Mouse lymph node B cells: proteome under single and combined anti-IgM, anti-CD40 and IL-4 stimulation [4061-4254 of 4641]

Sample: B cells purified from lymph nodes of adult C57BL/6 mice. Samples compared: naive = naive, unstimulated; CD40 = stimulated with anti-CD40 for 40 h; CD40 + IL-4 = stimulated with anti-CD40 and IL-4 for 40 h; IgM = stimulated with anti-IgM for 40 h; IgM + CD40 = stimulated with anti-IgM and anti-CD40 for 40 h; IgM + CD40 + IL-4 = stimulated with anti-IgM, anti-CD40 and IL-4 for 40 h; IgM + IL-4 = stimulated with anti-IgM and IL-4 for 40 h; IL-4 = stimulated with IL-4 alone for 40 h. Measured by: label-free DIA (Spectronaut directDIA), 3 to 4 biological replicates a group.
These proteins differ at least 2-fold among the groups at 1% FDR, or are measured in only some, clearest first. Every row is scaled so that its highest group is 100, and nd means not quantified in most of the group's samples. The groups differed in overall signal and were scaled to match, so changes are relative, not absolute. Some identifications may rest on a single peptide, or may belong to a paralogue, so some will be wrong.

Gene name	Description	naive	CD40	CD40 + IL-4	IgM	IgM + CD40	IgM + CD40 + IL-4	IgM + IL-4	IL-4
Rtf2	Replication termination factor 2	46	75	92	84	80	75	100	97
Tmem131l	Transmembrane protein 131-like	42	60	70	76	83	91	100	51
Ndufaf8	NADH dehydrogenase [ubiquinone] 1 alpha subcomplex assembly factor 8	46	nd	45	nd	nd	100	24	nd
Spg11	Spatacsin	100	73	84	40	44	46	61	90
Ppp1r35	Protein phosphatase 1 regulatory subunit 35	33	33	100	38	40	59	93	59
Pts	6-pyruvoyl tetrahydrobiopterin synthase	100	86	59	70	58	48	52	66
Secisbp2	Selenocysteine insertion sequence-binding protein 2	29	48	86	68	81	99	100	79
Aldh6a1	Methylmalonate-semialdehyde/malonate-semialdehyde dehydrogenase [acylating], mitochondrial	100	100	57	56	39	48	57	96
Ift25	Intraflagellar transport protein 25 homolog	nd	nd	26	50	100	60	33	22
Otud6b	Deubiquitinase OTUD6B	50	48	82	64	77	99	100	65
Smad3	Mothers against decapentaplegic homolog 3	26	45	49	27	50	23	100	95
Diablo	Diablo IAP-binding mitochondrial protein	77	55	60	61	50	49	61	100
Rpusd2	Pseudouridylate synthase RPUSD2	49	67	70	100	99	87	82	61
Tpst2	Protein-tyrosine sulfotransferase 2	nd	nd	75	55	nd	20	48	100
Mppe1	Metallophosphoesterase 1	100	nd	nd	nd	nd	nd	nd	25
Rfxap	Regulatory factor X-associated protein	100	96	55	54	54	55	50	65
Elob	Elongin-B	46	60	62	100	99	97	86	44
Acap2	Arf-GAP with coiled-coil, ANK repeat and PH domain-containing protein 2	96	100	60	68	55	50	56	89
Slc4a2	Anion exchange protein 2	41	89	70	25	38	29	36	100
Pikfyve	1-phosphatidylinositol 3-phosphate 5-kinase	75	100	67	45	60	56	64	68
Gabarap	Gamma-aminobutyric acid receptor-associated protein	40	60	43	50	41	44	45	100
Letmd1	LETM1 domain-containing protein 1	85	60	68	43	46	52	49	100
Tdp1	Tyrosyl-DNA phosphodiesterase 1	64	43	73	73	100	85	70	46
Tmem245	Transmembrane protein 245	82	100	63	44	31	47	54	89
Rbms1	RNA-binding motif, single-stranded-interacting protein 1	36	59	100	59	62	74	91	79
Urb1	Nucleolar pre-ribosomal-associated protein 1	74	100	57	78	82	56	45	26
P01665	Ig kappa chain V-III region PC 7043	80	84	93	96	30	35	61	100
Ssh2	Protein phosphatase Slingshot homolog 2	100	44	55	44	25	42	33	78
Rasa2	Ras GTPase-activating protein 2	50	56	74	52	46	62	67	100
Nagpa	N-acetylglucosamine-1-phosphodiester alpha-N-acetylglucosaminidase	48	31	100	63	68	75	82	94
Kxd1	KxDL motif-containing protein 1	60	100	19	32	66	28	20	32
Prps1l1	Q32ribose-phosphate diphosphokinase	46	67	57	100	89	64	41	43
Sepsecs	O-phosphoseryl-tRNA(Sec) selenium transferase	31	100	92	73	85	91	97	92
Becn1	Beclin-1	100	77	48	36	30	48	56	84
Flot1	Flotillin-1	65	74	82	56	30	57	52	100
Atp1b1	Sodium/potassium-transporting ATPase subunit beta-1	64	100	35	34	23	33	35	73
Mplkip	M-phase-specific PLK1-interacting protein	100	34	47	37	47	53	61	58
Mtmr12	Myotubularin-related protein 12	86	82	71	50	43	58	78	100
Adam9	Disintegrin and metalloproteinase domain-containing protein 9	nd	59	100	34	59	56	50	46
Rexo1	RNA exonuclease 1 homolog	32	35	100	38	31	59	91	75
Znf131	Zinc finger protein 131	63	73	69	40	67	62	81	100
Amd2/Amd1	S-adenosylmethionine decarboxylase proenzyme 2	nd	nd	nd	nd	100	21	23	nd
Akr1b10	G5Aldo-keto reductase family 1, member B10 (aldose reductase)	75	100	49	61	34	41	28	59
Rab5c	Ras-related protein Rab-5C	98	100	74	67	61	51	47	72
Phf20l1	PHD finger protein 20-like protein 1	100	58	36	41	43	31	31	54
Cep41	Centrosomal protein of 41 kDa	71	89	95	50	44	58	75	100
Cdyl	Chromodomain Y-like protein	89	43	72	44	52	84	100	60
Coq10b	Coenzyme Q-binding protein COQ10 homolog B, mitochondrial	nd	nd	61	100	95	77	61	48
Nop10	H/ACA ribonucleoprotein complex subunit 3	100	60	76	49	47	59	74	77
Slc66a2	Solute carrier family 66 member 2	nd	100	23	nd	nd	28	nd	nd
Ice2	Little elongation complex subunit 2	38	44	100	67	91	88	82	42
Tom1	Target of Myb1 membrane trafficking protein	100	63	97	42	36	74	58	95
Rgs3	Regulator of G-protein signaling 3	41	77	nd	100	81	35	24	22
Lmf1	Lipase maturation factor 1	100	68	52	28	43	34	39	87
Smad1	Mothers against decapentaplegic homolog 1	28	31	60	33	48	63	88	100
Tnfrsf26	Tumor necrosis factor receptor superfamily member 26	nd	nd	45	nd	nd	23	22	100
Bbip1	J3BBSome interacting protein 1	nd	22	100	nd	35	57	55	nd
Ppp1r12c	Protein phosphatase 1 regulatory subunit 12C	52	71	98	47	49	67	100	92
Phyh	Phytanoyl-CoA dioxygenase, peroxisomal	33	nd	92	32	78	90	100	37
Fundc1	FUN14 domain-containing protein 1	80	74	97	47	53	46	82	100
Polb	DNA polymerase beta	100	83	67	58	47	50	57	72
Dctpp1	dCTP pyrophosphatase 1	nd	21	67	75	100	79	67	38
Pycr1	Pyrroline-5-carboxylate reductase 1, mitochondrial	nd	28	61	40	49	100	80	39
Rbsn	Rabenosyn-5	100	36	65	44	44	57	55	72
Gle1	mRNA export factor GLE1	60	50	84	70	100	100	99	59
Mrpl49	Large ribosomal subunit protein mL49	48	57	71	82	100	90	82	52
Peak1	Inactive tyrosine-protein kinase PEAK1	34	94	79	52	93	87	100	36
Atp13a3	Polyamine-transporting ATPase 13A3	nd	nd	86	51	100	88	82	37
Cpb2	Carboxypeptidase B2	nd	100	26	nd	nd	nd	nd	44
Hemk1	MTRF1L release factor glutamine methyltransferase	nd	nd	31	nd	nd	85	100	32
Plekhf1	Pleckstrin homology domain-containing family F member 1	nd	nd	40	nd	nd	60	100	42
Epc1	Enhancer of polycomb homolog 1	100	57	42	35	32	31	37	57
Tst	Thiosulfate sulfurtransferase	nd	59	86	47	36	100	98	81
Sgpp1	Sphingosine-1-phosphate phosphatase 1	100	55	52	31	34	31	31	76
Notch1	Neurogenic locus notch homolog protein 1	nd	nd	100	25	47	60	64	87
Neil3	Endonuclease 8-like 3	nd	nd	100	75	52	38	91	29
Sprtn	DNA-dependent metalloprotease SPRTN	nd	25	50	60	98	71	100	45
Uchl1	Ubiquitin carboxyl-terminal hydrolase isozyme L1	81	90	61	34	35	82	95	100
Zc3h7b	F8Zinc finger CCCH type containing 7B	58	29	47	100	40	72	52	51
Pigv	GPI alpha-1,6-mannosyltransferase 2	100	nd	23	nd	nd	nd	nd	33
Hmgn2	Non-histone chromosomal protein HMG-17	63	89	100	47	32	52	69	96
Pard6b	Partitioning defective 6 homolog beta	nd	nd	53	44	nd	100	87	38
Mastl	Serine/threonine-protein kinase greatwall	nd	nd	55	29	24	60	100	nd
Esrra	Steroid hormone receptor ERR1	100	33	44	42	64	62	68	52
Arl6	ADP-ribosylation factor-like protein 6	nd	81	43	69	100	72	54	27
Mbtd1	MBT domain-containing protein 1	43	56	66	100	96	75	86	60
Ergic2	Endoplasmic reticulum-Golgi intermediate compartment protein 2	47	62	92	65	61	91	100	91
Taf1c	TATA box-binding protein-associated factor RNA polymerase I subunit C	37	35	73	47	82	100	99	60
Rsbn1l	D3Z0Round spermatid basic protein 1-like	63	55	70	42	54	61	64	100
Sys1	Protein SYS1 homolog	39	64	80	42	38	28	53	100
Nfxl1	E9Q8Nuclear transcription factor, X-box binding-like 1	64	69	79	32	28	100	94	93
Nthl1	Endonuclease III-like protein 1	100	58	23	65	69	63	69	21
Smim12	Small integral membrane protein 12	nd	80	100	49	46	65	79	71
Ndufs4	NADH dehydrogenase [ubiquinone] iron-sulfur protein 4, mitochondrial	49	100	69	94	79	65	56	79
Ccndbp1	Cyclin-D1-binding protein 1	36	97	26	48	83	94	100	69
Fahd1	Oxaloacetate tautomerase FAHD1, mitochondrial	100	48	26	63	40	55	49	53
Lsm3	U6 snRNA-associated Sm-like protein LSm3	87	49	45	100	95	81	70	45
Rab30	Ras-related protein Rab-30	50	58	31	100	68	42	36	31
Brpf3	Bromodomain and PHD finger-containing protein 3	100	31	99	30	32	50	68	92
Cnpy3	Protein canopy homolog 3	49	89	78	100	90	71	63	76
Cox7a2l	Cytochrome c oxidase subunit 7A2-like, mitochondrial	47	74	98	100	96	71	90	80
Rnf170	E3 ubiquitin-protein ligase RNF170	100	68	43	61	49	39	44	70
Bag2	BAG family molecular chaperone regulator 2	nd	nd	100	nd	51	78	26	nd
Plbd2	Putative phospholipase B-like 2	44	57	78	69	68	60	69	100
Airim	AFG2-interacting ribosome maturation factor	nd	nd	72	59	83	92	100	29
Tmem254	Transmembrane protein 254	95	100	63	55	41	47	60	57
Prkar2a	cAMP-dependent protein kinase type II-alpha regulatory subunit	40	49	51	86	100	82	59	34
Fam120b	Constitutive coactivator of peroxisome proliferator-activated receptor gamma	77	nd	100	25	37	53	51	71
Fads1	Acyl-CoA (8-3)-desaturase	nd	nd	61	48	78	96	100	nd
Synj2bp	Synaptojanin-2-binding protein	35	71	67	33	56	59	69	100
Banf1	Barrier-to-autointegration factor	38	47	53	80	100	72	56	61
Wrn	Bifunctional 3'-5' exonuclease/ATP-dependent helicase WRN	21	27	50	26	39	55	100	33
Coq9	Ubiquinone biosynthesis protein COQ9, mitochondrial	88	100	64	56	49	60	66	90
Ripk2	Receptor-interacting serine/threonine-protein kinase 2	100	83	30	52	57	51	44	45
Sidt2	SID1 transmembrane family member 2	90	100	54	79	57	50	48	83
Eif3j1	Eukaryotic translation initiation factor 3 subunit J-A	58	54	63	78	100	82	63	45
Lrrc41	Leucine-rich repeat-containing protein 41	81	44	99	68	71	100	85	70
Hspa13	Heat shock 70 kDa protein 13	38	40	93	84	55	53	79	100
Dyrk1a	Dual specificity tyrosine-phosphorylation-regulated kinase 1A	100	67	80	40	54	65	84	97
Wdr7	WD repeat-containing protein 7	100	48	59	40	41	48	52	80
Ufm1	Ubiquitin-fold modifier 1	36	48	93	77	56	90	100	75
Polr2f	DNA-directed RNA polymerases I, II, and III subunit RPABC2	nd	81	49	100	99	97	84	27
Ctnna2	Catenin alpha-2	nd	nd	31	nd	92	86	100	30
Mpg	DNA-3-methyladenine glycosylase	100	73	59	47	54	50	50	59
Adck1	AarF domain-containing protein kinase 1	100	37	50	74	65	64	53	63
Atrn	Attractin	nd	nd	61	73	63	78	100	30
Mybl2	Myb-related protein B	nd	nd	100	34	53	62	58	nd
Btbd9	BTB/POZ domain-containing protein 9	nd	30	58	59	76	93	100	78
Limk2	LIM domain kinase 2	100	53	75	49	52	57	60	69
Acta1	Actin, alpha skeletal muscle	100	87	49	72	70	45	40	30
Slc9a1	Sodium/hydrogen exchanger 1	100	92	80	58	52	41	53	92
Pprc1	Peroxisome proliferator-activated receptor gamma coactivator-related protein 1	nd	nd	nd	70	100	25	44	nd
Ube2v2	Ubiquitin-conjugating enzyme E2 variant 2	100	82	55	45	58	54	62	54
Terf1	Telomeric repeat-binding factor 1	100	66	58	45	31	42	63	63
Hmbs	Porphobilinogen deaminase	45	56	89	73	73	100	89	71
Rmi1	RecQ-mediated genome instability protein 1	41	44	100	56	87	88	100	60
Brd1	Bromodomain-containing protein 1	78	60	74	41	38	50	64	100
Mfn2	Mitofusin-2	100	52	56	57	44	36	43	55
Kansl1	KAT8 regulatory NSL complex subunit 1	78	81	69	44	45	56	70	100
Stxbp1	Syntaxin-binding protein 1	nd	nd	64	34	48	100	66	35
Rabl2	Rab-like protein 2A	nd	nd	35	83	100	69	59	32
Myl6	Myosin light polypeptide 6	73	100	41	78	72	59	59	48
Polr1f	DNA-directed RNA polymerase I subunit RPA43	47	58	56	75	100	68	43	48
Ptpre	Receptor-type tyrosine-protein phosphatase epsilon	100	48	56	57	37	49	55	99
Kctd1	BTB/POZ domain-containing protein KCTD1	nd	nd	100	nd	nd	38	33	nd
Foxj3	Forkhead box protein J3	27	77	100	84	82	50	83	85
Mbp	Myelin basic protein	43	71	50	90	100	72	66	33
Denr	Density-regulated protein	47	100	75	98	97	70	73	57
Ammecr1l	AMMECR1-like protein	31	49	84	71	73	80	100	76
Klhl6	Kelch-like protein 6	53	73	100	44	56	38	38	39
Slc30a7	Zinc transporter 7	51	48	92	55	67	72	96	100
Zranb2	Zinc finger Ran-binding domain-containing protein 2	50	100	69	73	69	75	73	71
Rars2	Probable arginine--tRNA ligase, mitochondrial	49	59	85	76	81	96	100	67
Acot11	Acyl-coenzyme A thioesterase 11	100	nd	37	nd	nd	35	32	66
Ap5m1	AP-5 complex subunit mu-1	100	53	38	34	54	40	45	50
Mrps18a	Large ribosomal subunit protein mL66	40	64	100	84	95	91	87	67
Zdhhc21	Palmitoyltransferase ZDHHC21	nd	44	100	53	47	51	60	67
Q9CQ90	Uncharacterized protein C9orf85 homolog	70	44	86	54	61	61	70	100
Dpy19l1	Protein C-mannosyl-transferase DPY19L1	34	27	100	36	37	35	27	98
Mia3	Transport and Golgi organization protein 1 homolog	46	72	100	82	65	79	84	96
Bcap29	B-cell receptor-associated protein 29	49	91	100	86	84	74	69	67
Tor1aip2	Torsin-1A-interacting protein 2	33	61	81	68	69	78	100	83
Casp7	Caspase-7	41	66	96	84	100	79	68	65
Epg5	Ectopic P granules protein 5 homolog	67	49	100	53	46	51	69	95
Tnfrsf18	Tumor necrosis factor receptor superfamily member 18	nd	31	48	98	73	98	100	31
Fcgrt	IgG receptor FcRn large subunit p51	100	41	26	nd	nd	nd	nd	73
Cmtr2	Cap-specific mRNA (nucleoside-2'-O-)-methyltransferase 2	32	nd	49	45	76	80	100	32
Ralgapb	Ral GTPase-activating protein subunit beta	60	60	54	55	42	64	83	100
Laptm4a	Lysosomal-associated transmembrane protein 4A	nd	nd	100	32	46	52	80	87
Ikzf5	Zinc finger protein Pegasus	70	nd	76	nd	29	100	nd	76
Polr3k	DNA-directed RNA polymerase III subunit RPC10	64	32	90	88	60	68	100	46
Ap3s2	AP-3 complex subunit sigma-2	100	99	46	64	67	51	45	71
Cyb5r1	NADH-cytochrome b5 reductase 1	100	68	57	64	46	57	58	85
Per1	Period circadian protein homolog 1	nd	41	73	87	100	95	86	42
Plekha2	Pleckstrin homology domain-containing family A member 2	42	67	83	70	70	84	92	100
Brix1	Ribosome biogenesis protein BRX1 homolog	67	69	63	82	100	89	62	47
Ccdc117	Coiled-coil domain-containing protein 117	49	54	100	63	75	82	84	79
Fntb	Protein farnesyltransferase subunit beta	55	51	66	100	93	88	73	47
Inpp5b	Type II inositol 1,4,5-trisphosphate 5-phosphatase	48	65	60	100	89	78	90	71
Ap4m1	AP-4 complex subunit mu-1	56	23	71	30	34	35	100	44
Med11	Mediator of RNA polymerase II transcription subunit 11	26	25	42	41	100	74	88	42
Atp5mj	ATP synthase F(0) complex subunit j, mitochondrial	100	65	53	84	79	65	56	46
Wdr24	GATOR2 complex protein WDR24	100	67	41	35	51	42	45	52
Mettl2	tRNA N(3)-cytidine methyltransferase METTL2	23	42	95	100	98	94	95	69
Rad54l2	Helicase ARIP4	78	36	100	53	64	78	95	95
Haus7	HAUS augmin-like complex subunit 7	100	60	59	96	81	88	60	41
Naglu	Naglu	49	73	74	91	81	88	100	90
Adnp2	Activity-dependent neuroprotector homeobox protein 2	44	53	100	51	62	76	87	84
Gcc1	GRIP and coiled-coil domain-containing protein 1	51	78	57	46	36	40	43	100
Igkc	Immunoglobulin kappa constant	71	100	74	62	48	33	33	43
Nme4	Nucleoside diphosphate kinase, mitochondrial	nd	nd	87	nd	30	79	100	77
Micall1	MICAL-like protein 1	67	41	76	37	28	36	41	100
Trip4	Activating signal cointegrator 1	38	56	95	45	51	87	100	81
Emsy	BRCA2-interacting transcriptional repressor EMSY	100	75	72	32	39	50	72	92